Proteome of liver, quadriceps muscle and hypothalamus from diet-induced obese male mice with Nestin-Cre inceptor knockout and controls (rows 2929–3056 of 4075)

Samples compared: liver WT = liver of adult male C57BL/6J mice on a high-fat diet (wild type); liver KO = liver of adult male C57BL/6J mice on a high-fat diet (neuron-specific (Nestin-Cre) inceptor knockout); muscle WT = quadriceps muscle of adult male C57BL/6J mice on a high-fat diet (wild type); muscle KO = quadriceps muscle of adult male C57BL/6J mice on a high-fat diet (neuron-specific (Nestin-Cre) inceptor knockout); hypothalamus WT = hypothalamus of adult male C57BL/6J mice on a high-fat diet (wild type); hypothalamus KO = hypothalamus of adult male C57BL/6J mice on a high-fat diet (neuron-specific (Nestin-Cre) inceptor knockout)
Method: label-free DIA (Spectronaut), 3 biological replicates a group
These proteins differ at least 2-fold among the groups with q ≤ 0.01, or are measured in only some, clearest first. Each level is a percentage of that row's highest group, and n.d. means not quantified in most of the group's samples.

| gene | accession | liver WT | liver KO | muscle WT | muscle KO | hypothalamus WT | hypothalamus KO |
| --- | --- | --- | --- | --- | --- | --- | --- |
| Asb6 | Q91ZU1 | 91 | 84 | 100 | 98 | 27 | 25 |
| Chmp3 | Q9CQ10 | 53 | 46 | n.d. | n.d. | 100 | 91 |
| Golgb1 | E9PVZ8 | 100 | 85 | 33 | 22 | 40 | 30 |
| Exoc4 | O35382 | 34 | 38 | 40 | 35 | 93 | 100 |
| Tbl1x | Q9QXE7 | 32 | 34 | n.d. | n.d. | 94 | 100 |
| Sirt3 | Q8R104 | 100 | 84 | 28 | 36 | 38 | 27 |
| Ifih1 | Q8R5F7 | 100 | 79 | n.d. | n.d. | 19 | 15 |
| Mmab | Q9D273 | 78 | 59 | 96 | 100 | 39 | 39 |
| Rabep2 | Q91WG2 | n.d. | 26 | n.d. | n.d. | 100 | 84 |
| Jpt2 | Q6PGH2 | 51 | 57 | n.d. | 15 | 100 | 83 |
| Msto1 | Q2YDW2 | 35 | 29 | n.d. | n.d. | 100 | 91 |
| Nmi | O35309 | 100 | 86 | n.d. | n.d. | 29 | n.d. |
| Pus7 | Q91VU7 | 41 | 100 | 36 | n.d. | 21 | 18 |
| Eif4g2 | Q62448 | 61 | 63 | 96 | 100 | 42 | 42 |
| Ipo4 | Q8VI75 | 24 | 35 | 58 | 55 | 100 | 93 |
| Fh | P97807 | 37 | 40 | 100 | 90 | 35 | 35 |
| Ube2k | P61087 | 40 | 33 | 96 | 88 | 88 | 100 |
| Ppox | P51175 | 89 | 94 | 78 | 100 | 42 | 36 |
| Fau | P62862 | 84 | 100 | 41 | 36 | 25 | 28 |
| Uqcc6 | Q8BTC1 | 15 | 20 | 35 | 37 | 58 | 100 |
| Rpl13 | P47963 | 100 | 72 | 30 | 32 | 60 | 69 |
| Apex1 | P28352 | 100 | 65 | 26 | 29 | 64 | 73 |
| Armcx3 | Q8BHS6 | 22 | 16 | n.d. | n.d. | 99 | 100 |
| Rab4b | Q91ZR1 | 16 | 15 | n.d. | n.d. | 100 | 98 |
| Erc1 | Q99MI1 | 78 | 79 | 24 | 29 | 100 | 100 |
| Cpne1 | Q8C166 | 41 | 35 | 47 | 42 | 96 | 100 |
| Snrpc | Q62241 | 100 | 85 | 28 | 32 | 66 | 84 |
| Hnrnpa2b1 | O88569 | 84 | 100 | 34 | 44 | 88 | 95 |
| Faah | O08914 | 100 | 72 | 70 | n.d. | 20 | 23 |
| Crocc | Q8CJ40 | 15 | 22 | n.d. | n.d. | 100 | 91 |
| Vapb | Q9QY76 | 42 | 29 | 62 | 66 | 98 | 100 |
| Ankrd28 | Q505D1 | 63 | 79 | 100 | 52 | 21 | 24 |
| Hlcs | Q920N2 | 34 | 52 | 94 | 100 | 35 | 35 |
| Eea1 | Q8BL66 | 59 | 52 | 35 | 24 | 100 | 96 |
| Creld1 | Q91XD7 | 35 | 39 | 100 | 93 | 91 | 90 |
| Fars2 | Q99M01 | 100 | 94 | 65 | 51 | 24 | 26 |
| Eef1d | A0A0R4J1E2 | 58 | 57 | 94 | 100 | 38 | 34 |
| Picalm | Q7M6Y3 | 84 | 72 | 48 | 38 | 95 | 100 |
| Nono | Q99K48 | 70 | 74 | 27 | 35 | 100 | 99 |
| Ntpcr | Q9CQA9 | 52 | 58 | 100 | 85 | 42 | 36 |
| Chgb | P16014 | 15 | 20 | n.d. | n.d. | 100 | 92 |
| Stt3b | Q3TDQ1 | 89 | 100 | 45 | 52 | 27 | 25 |
| Cox4i1 | P19783 | 29 | 33 | 78 | 100 | 52 | 53 |
| Nup160 | Q9Z0W3 | 81 | 75 | 100 | 85 | 31 | 27 |
| Macf1 | Q9QXZ0 | 29 | 32 | 41 | 61 | 100 | 87 |
| Ctdsp1 | P58466 | 100 | 80 | 64 | 90 | 32 | 32 |
| Mphosph10 | Q810V0 | 77 | 100 | 77 | 53 | 30 | 23 |
| Znfx1 | Q8R151 | 78 | 100 | 83 | 99 | 37 | 25 |
| Cox7a2 | P48771 | 69 | 57 | 27 | 32 | 100 | 91 |
| Entpd6 | Q3U0P5 | 15 | 35 | n.d. | n.d. | 100 | 80 |
| Spag9 | Q58A65 | 41 | 47 | 100 | 100 | 64 | 69 |
| Dcun1d4 | Q8CCA0 | 19 | 20 | 100 | 87 | 61 | 51 |
| Sec13 | Q9D1M0 | 100 | 99 | 24 | 34 | 37 | 42 |
| Uqcrb | Q9D855 | 29 | 31 | 98 | 100 | 62 | 63 |
| Esam | Q925F2 | 29 | 47 | n.d. | 100 | 28 | 18 |
| Stom | P54116 | 67 | 100 | 19 | n.d. | 61 | 45 |
| Kpnb1 | P70168 | 53 | 52 | 41 | 48 | 100 | 96 |
| Ints1 | Q6P4S8 | 78 | 100 | 86 | 33 | 21 | 23 |
| Ptar1 | A0A494B9V8 | 27 | 40 | 100 | 70 | 41 | 40 |
| Golph3 | Q9CRA5 | 84 | 72 | 30 | 39 | 100 | 93 |
| Exoc2 | Q9D4H1 | 35 | 35 | 58 | 57 | 100 | 89 |
| Pfn1 | P62962 | 100 | 65 | 40 | 33 | 47 | 44 |
| Ep400 | Q8CHI8 | 57 | 19 | n.d. | n.d. | 100 | 66 |
| St13 | Q99L47 | 62 | 56 | 38 | 31 | 100 | 85 |
| Uqcrh | P99028 | 21 | 17 | 65 | 63 | 96 | 100 |
| Anapc5 | Q8BTZ4 | 40 | 66 | n.d. | 24 | 91 | 100 |
| Itih2 | Q61703 | 100 | 79 | 49 | 49 | 49 | 17 |
| Nop56 | Q9D6Z1 | 92 | 100 | 50 | 41 | 74 | 80 |
| Kbtbd11 | Q8BNW9 | 24 | n.d. | n.d. | n.d. | 96 | 100 |
| Igf2r | Q07113 | 90 | 92 | 91 | 100 | 43 | 39 |
| Mkrn2 | Q9ERV1 | 34 | 39 | 79 | 100 | 23 | 25 |
| Appl2 | Q8K3G9 | 48 | 20 | n.d. | n.d. | 100 | 99 |
| Osbpl11 | Q8CI95 | 80 | 95 | 100 | 80 | 38 | 36 |
| Rad21 | Q61550 | 92 | 96 | 31 | 28 | 90 | 100 |
| Cct4 | P80315 | 63 | 64 | 45 | 49 | 99 | 100 |
| Elovl5 | Q8BHI7 | 100 | 89 | n.d. | n.d. | 16 | 19 |
| Wdr91 | Q7TMQ7 | 47 | 100 | 28 | 29 | 79 | 81 |
| Htatsf1 | Q8BGC0 | 16 | 18 | n.d. | n.d. | 83 | 100 |
| F11r | O88792 | 63 | 100 | 40 | n.d. | 28 | 31 |
| Scpep1 | Q920A5 | 47 | 100 | 20 | n.d. | 18 | 20 |
| Rint1 | Q8BZ36 | 75 | 100 | 31 | 21 | 48 | 48 |
| Isoc1 | Q91V64 | 98 | 100 | 44 | 62 | 43 | 32 |
| Mtco1 | P00397 | 32 | 47 | 92 | 100 | 29 | 29 |
| Ppil1 | Q9D0W5 | 41 | 39 | 22 | 22 | 91 | 100 |
| Hpca | A2A7R5 | 13 | 16 | n.d. | n.d. | 79 | 100 |
| G3bp2 | P97379 | 72 | 65 | 44 | 46 | 100 | 91 |
| Pisd | Q8BSF4 | 100 | 77 | 24 | 17 | 72 | 72 |
| Dcakd | Q8BHC4 | 78 | 88 | 100 | 77 | 31 | 31 |
| Cradd | O88843 | 46 | 56 | 44 | 100 | 29 | 28 |
| Cdk5rap3 | Q99LM2 | 91 | 100 | 30 | n.d. | 64 | 55 |
| Isca2 | Q9DCB8 | 34 | 34 | n.d. | n.d. | 92 | 100 |
| Ndufb2 | Q9CPU2 | 38 | 42 | 67 | 100 | 31 | 32 |
| Chka | O54804 | 66 | 100 | n.d. | n.d. | 32 | 19 |
| Aprt | P08030 | 27 | 34 | 100 | 50 | 16 | 17 |
| Ago3 | Q8CJF9 | 31 | 30 | 100 | 98 | 43 | 49 |
| Acp2 | P24638 | 59 | 75 | 31 | 45 | 100 | 89 |
| Ppp5c | Q60676 | 41 | 48 | 72 | 88 | 99 | 100 |
| Erc2 | Q6PH08 | 32 | 46 | n.d. | n.d. | 100 | 97 |
| Tln1 | P26039 | 100 | 86 | 47 | 57 | 40 | 42 |
| Elp6 | Q8BK75 | 39 | 78 | n.d. | 84 | 100 | 87 |
| Eif4e | P63073 | 51 | 56 | 84 | 100 | 47 | 40 |
| Zhx3 | Q8C0Q2 | 100 | 65 | n.d. | n.d. | 43 | 16 |
| Rps2 | P25444 | 100 | 79 | 43 | 45 | 34 | 38 |
| Lsr | Q99KG5 | 100 | 85 | n.d. | n.d. | n.d. | 21 |
| Gpr107 | Q8BUV8 | 47 | 51 | 70 | 100 | 29 | 30 |
| Vps16 | Q920Q4 | 27 | 31 | n.d. | 28 | 100 | 94 |
| Abcc3 | B2RX12 | 100 | 43 | n.d. | n.d. | n.d. | 12 |
| Serpinf2 | Q61247 | 100 | 94 | 74 | 70 | 31 | 23 |
| Gtf3c3 | Q3TMP1 | 58 | 100 | n.d. | n.d. | 19 | 19 |
| Fut8 | Q9WTS2 | 21 | 21 | 28 | 38 | 100 | 86 |
| Dcun1d3 | Q8K0V2 | 20 | 29 | n.d. | n.d. | 100 | 80 |
| Mrpl18 | Q9CQL5 | 96 | 90 | 100 | 40 | 21 | 30 |
| P2rx7 | Q9Z1M0 | 21 | 48 | n.d. | n.d. | 100 | 91 |
| Abcb11 | Q9QY30 | 100 | 65 | 39 | n.d. | n.d. | n.d. |
| Prpsap2 | Q8R574 | 31 | 24 | 69 | 48 | 100 | 86 |
| Tyw1 | Q8BJM7 | 100 | 97 | n.d. | n.d. | 24 | 20 |
| Usp14 | Q9JMA1 | 40 | 32 | 75 | 72 | 100 | 80 |
| Tns3 | Q5SSZ5 | 47 | 40 | n.d. | n.d. | 96 | 100 |
| Ndufa4 | Q62425 | 36 | 30 | 89 | 100 | 57 | 52 |
| Ace | P09470 | 16 | 16 | 100 | 76 | 95 | 69 |
| Fbxo6 | Q9QZN4 | 58 | 56 | 100 | 50 | 27 | 23 |
| Riox2 | Q8CD15 | 91 | 86 | 100 | 51 | 29 | 21 |
| Cox6b1 | P56391 | 34 | 40 | 85 | 100 | 40 | 35 |
| Ces2c | Q91WG0 | 100 | 39 | 10 | n.d. | n.d. | n.d. |
| Araf | E9Q0P8 | 32 | 28 | 32 | 27 | 100 | 86 |
| Ncoa5 | Q91W39 | 49 | 38 | 25 | 25 | 100 | 99 |
| Irf3 | P70671 | 78 | 100 | 31 | 35 | 33 | 33 |
| S100a13 | P97352 | 55 | 60 | 77 | 17 | 93 | 100 |